# Proteome of mouse brown adipose tissue with adipose-specific Emc3 deletion, alongside wild-type and floxed controls

The ER membrane protein complex (EMC) helps insert many integral membrane proteins into the endoplasmic reticulum, and EMC3 is one of its essential subunits. Brown adipose tissue was taken from mice in which floxed Emc3 was deleted in adipose tissue by Cre, from floxed littermates lacking Cre, and from wild-type mice. Brown fat stores triglyceride in lipid droplets and burns fuel for non-shivering thermogenesis.

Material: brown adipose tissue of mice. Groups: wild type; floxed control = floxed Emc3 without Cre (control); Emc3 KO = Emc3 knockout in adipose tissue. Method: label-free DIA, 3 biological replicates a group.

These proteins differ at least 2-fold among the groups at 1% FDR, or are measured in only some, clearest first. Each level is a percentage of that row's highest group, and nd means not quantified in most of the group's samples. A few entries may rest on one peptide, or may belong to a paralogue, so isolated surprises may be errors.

Fitm2: wild type = 74, floxed control = 100, Emc3 KO = 5; Emc7: wild type = 100, floxed control = 84, Emc3 KO = 8; Lgals3: wild type = 10, floxed control = 11, Emc3 KO = 100; Tmem205: wild type = 100, floxed control = 89, Emc3 KO = 17; Emc10: wild type = 100, floxed control = 93, Emc3 KO = 18; Bcap31: wild type = 95, floxed control = 100, Emc3 KO = 22; Gk: wild type = 41, floxed control = 100, Emc3 KO = 22; Otop1: wild type = 100, floxed control = 86, Emc3 KO = 16; Sort1: wild type = 100, floxed control = 84, Emc3 KO = 16; Sts: wild type = 17, floxed control = 25, Emc3 KO = 100; Sqstm1: wild type = 13, floxed control = 13, Emc3 KO = 100.
Elovl6: wild type = 75, floxed control = 100, Emc3 KO = 17; Cpa3: wild type = 20, floxed control = 100, Emc3 KO = 17; Emb: wild type = 38, floxed control = 100, Emc3 KO = 25; Acaa1b/Acaa1a: wild type = 48, floxed control = 28, Emc3 KO = 100; Emc1: wild type = 100, floxed control = 96, Emc3 KO = 20; Cyp2b10: wild type = 49, floxed control = 100, Emc3 KO = 8; Decr2: wild type = 36, floxed control = 17, Emc3 KO = 100; Cma1: wild type = 23, floxed control = 100, Emc3 KO = 17; Sorcs2: wild type = 51, floxed control = 100, Emc3 KO = 25; Emc2: wild type = 100, floxed control = 92, Emc3 KO = 31; Slc25a17: wild type = 18, floxed control = 22, Emc3 KO = 100.
Hsd17b4: wild type = 49, floxed control = 28, Emc3 KO = 100; Acaa1a: wild type = 46, floxed control = 29, Emc3 KO = 100; Uqcc3: wild type = 100, floxed control = 15, Emc3 KO = 80; Slc1a3: wild type = 100, floxed control = 83, Emc3 KO = 29; Cbr3: wild type = 22, floxed control = 22, Emc3 KO = 100; Ddo: wild type = 42, floxed control = 23, Emc3 KO = 100; Tmem135: wild type = 44, floxed control = 24, Emc3 KO = 100; Itih4: wild type = 25, floxed control = 100, Emc3 KO = 31; Lgals9: wild type = 29, floxed control = 100, Emc3 KO = 51; Capg: wild type = 28, floxed control = 56, Emc3 KO = 100; Paxx: wild type = 34, floxed control = 100, Emc3 KO = 21.
Slc4a4: wild type = 70, floxed control = 100, Emc3 KO = 22; Fbln1: wild type = 83, floxed control = 28, Emc3 KO = 100; Mpzl2: wild type = 28, floxed control = 36, Emc3 KO = 100; Mfge8: wild type = 23, floxed control = 33, Emc3 KO = 100; Ptpn6: wild type = 21, floxed control = 47, Emc3 KO = 100; Marcks: wild type = 58, floxed control = 24, Emc3 KO = 100; Sncg: wild type = 34, floxed control = 24, Emc3 KO = 100; Fdps: wild type = 56, floxed control = 100, Emc3 KO = 29; Slc44a1: wild type = 81, floxed control = 100, Emc3 KO = 30; Acad11: wild type = 49, floxed control = 30, Emc3 KO = 100; Lyz2: wild type = nd, floxed control = 25, Emc3 KO = 100.
Slc29a1: wild type = 54, floxed control = 100, Emc3 KO = 29; Mmgt1: wild type = 100, floxed control = 67, Emc3 KO = 26; Nqo1: wild type = 25, floxed control = 21, Emc3 KO = 100; Abcd3: wild type = 50, floxed control = 31, Emc3 KO = 100; Pcnp: wild type = 77, floxed control = 25, Emc3 KO = 100; Reep6: wild type = 47, floxed control = 19, Emc3 KO = 100; Pnp: wild type = 40, floxed control = 100, Emc3 KO = 36; Pex14: wild type = 65, floxed control = 28, Emc3 KO = 100; C1qc: wild type = 28, floxed control = 64, Emc3 KO = 100; Psap: wild type = 32, floxed control = 36, Emc3 KO = 100; Abcb6: wild type = 65, floxed control = 100, Emc3 KO = 23.
H6pd: wild type = 50, floxed control = 38, Emc3 KO = 100; Cotl1: wild type = 40, floxed control = 51, Emc3 KO = 100; Nsdhl: wild type = 94, floxed control = 100, Emc3 KO = 31; Ebp: wild type = 100, floxed control = 89, Emc3 KO = 32; Smap: wild type = 89, floxed control = 26, Emc3 KO = 100; Lifr: wild type = 32, floxed control = 100, Emc3 KO = 30; Ighm: wild type = 82, floxed control = 28, Emc3 KO = 100; Creg1: wild type = 35, floxed control = 32, Emc3 KO = 100; Uap1l1: wild type = 32, floxed control = 56, Emc3 KO = 100; Cat: wild type = 53, floxed control = 40, Emc3 KO = 100; Ces1f: wild type = 68, floxed control = 43, Emc3 KO = 100.
Hacl1: wild type = 44, floxed control = 32, Emc3 KO = 100; Mcrip2: wild type = 100, floxed control = 35, Emc3 KO = 80; Adh1: wild type = 45, floxed control = 100, Emc3 KO = 45; Hebp2: wild type = 33, floxed control = 53, Emc3 KO = 100; Gmpr: wild type = 40, floxed control = 100, Emc3 KO = 34; Lipa: wild type = 39, floxed control = 45, Emc3 KO = 100; Crot: wild type = 58, floxed control = 35, Emc3 KO = 100; Col6a6: wild type = 57, floxed control = 32, Emc3 KO = 100; Lpgat1: wild type = 68, floxed control = 100, Emc3 KO = 32; Orm1: wild type = 33, floxed control = 100, Emc3 KO = 33; Coro1a: wild type = 47, floxed control = 56, Emc3 KO = 100.
Gmpr2/Gmpr: wild type = 35, floxed control = 100, Emc3 KO = 35; Ehhadh: wild type = 40, floxed control = 40, Emc3 KO = 100; Atg9a: wild type = 100, floxed control = 95, Emc3 KO = 34; Kng1: wild type = 50, floxed control = 63, Emc3 KO = 100; C1qa: wild type = 32, floxed control = 89, Emc3 KO = 100; Afm: wild type = 38, floxed control = 100, Emc3 KO = 57; Mme: wild type = 44, floxed control = 45, Emc3 KO = 100; Glg1: wild type = 93, floxed control = 100, Emc3 KO = 42; Npc2: wild type = 74, floxed control = 100, Emc3 KO = 46; Emc8: wild type = 95, floxed control = 100, Emc3 KO = 44; Pdia6: wild type = 53, floxed control = 47, Emc3 KO = 100.
Hccs: wild type = 100, floxed control = 49, Emc3 KO = 66; Pttg1ip: wild type = 39, floxed control = 36, Emc3 KO = 100; Aldh3b2: wild type = 65, floxed control = 41, Emc3 KO = 100; Ucp1: wild type = 59, floxed control = 100, Emc3 KO = 41; C3: wild type = 49, floxed control = 100, Emc3 KO = 69; Vldlr: wild type = 93, floxed control = 100, Emc3 KO = 39; Egfr: wild type = 94, floxed control = 36, Emc3 KO = 100; Hpx: wild type = 48, floxed control = 100, Emc3 KO = 45; Hm13: wild type = 97, floxed control = 100, Emc3 KO = 39; Tmem65: wild type = 100, floxed control = 96, Emc3 KO = 50; Efemp1: wild type = 79, floxed control = 40, Emc3 KO = 100.
Wfs1: wild type = 38, floxed control = 70, Emc3 KO = 100; Ldhd: wild type = 96, floxed control = 42, Emc3 KO = 100; Rac2: wild type = 36, floxed control = 37, Emc3 KO = 100; Vkorc1l1: wild type = 100, floxed control = 75, Emc3 KO = 37; Hacd2: wild type = 82, floxed control = 100, Emc3 KO = 40; Acbd5: wild type = 69, floxed control = 44, Emc3 KO = 100; Cyb5d2: wild type = 100, floxed control = 83, Emc3 KO = 43; Acsl5: wild type = 41, floxed control = 100, Emc3 KO = 89; Bche: wild type = 58, floxed control = 43, Emc3 KO = 100; Ugt1a6/Ugt1a7: wild type = 51, floxed control = 41, Emc3 KO = 100; Sspn: wild type = 100, floxed control = 84, Emc3 KO = 44.
Abcd1: wild type = 53, floxed control = 39, Emc3 KO = 100; Stx17: wild type = 95, floxed control = 100, Emc3 KO = 45; Plin3: wild type = 56, floxed control = 48, Emc3 KO = 100; Dpt: wild type = 47, floxed control = 100, Emc3 KO = 42; Cd1d1: wild type = 61, floxed control = 47, Emc3 KO = 100; Gcat: wild type = 100, floxed control = 67, Emc3 KO = 43; Ldah: wild type = 90, floxed control = 100, Emc3 KO = 48; Nudt7: wild type = 61, floxed control = 44, Emc3 KO = 100; Grn: wild type = nd, floxed control = 46, Emc3 KO = 100; Mcpt4: wild type = 61, floxed control = 100, Emc3 KO = 47; Mblac2: wild type = 57, floxed control = 100, Emc3 KO = 48.
Bag3: wild type = 69, floxed control = 45, Emc3 KO = 100; Ano6: wild type = 85, floxed control = 100, Emc3 KO = 45; Scp2: wild type = 61, floxed control = 48, Emc3 KO = 100; Uba5: wild type = 66, floxed control = 48, Emc3 KO = 100; Cxadr: wild type = 78, floxed control = 50, Emc3 KO = 100; Ppm1k: wild type = 73, floxed control = 45, Emc3 KO = 100; Amy1: wild type = 100, floxed control = 47, Emc3 KO = 83; Dpyd: wild type = 59, floxed control = 100, Emc3 KO = 46; Mrps18c: wild type = 76, floxed control = 100, Emc3 KO = 48; Pmvk: wild type = 100, floxed control = 84, Emc3 KO = 48; Mfsd8: wild type = 95, floxed control = 100, Emc3 KO = 47.

Several other EMC subunits (Emc1, Emc2, Emc7, Emc10) and the lipid-droplet biogenesis factor Fitm2 drop to a small fraction of control levels in the knockout, as expected when the complex loses an essential subunit and fails to insert its clients. Peroxisomal fatty-acid oxidation proteins (Acaa1a, Acaa1b, Hsd17b4, Decr2, Crot, Slc25a17) peak in the knockout, as do Sqstm1 and Lgals3. The mast-cell proteases Cpa3 and Cma1 peak in the floxed controls, which probably reflects differing mast-cell content between animals rather than genotype.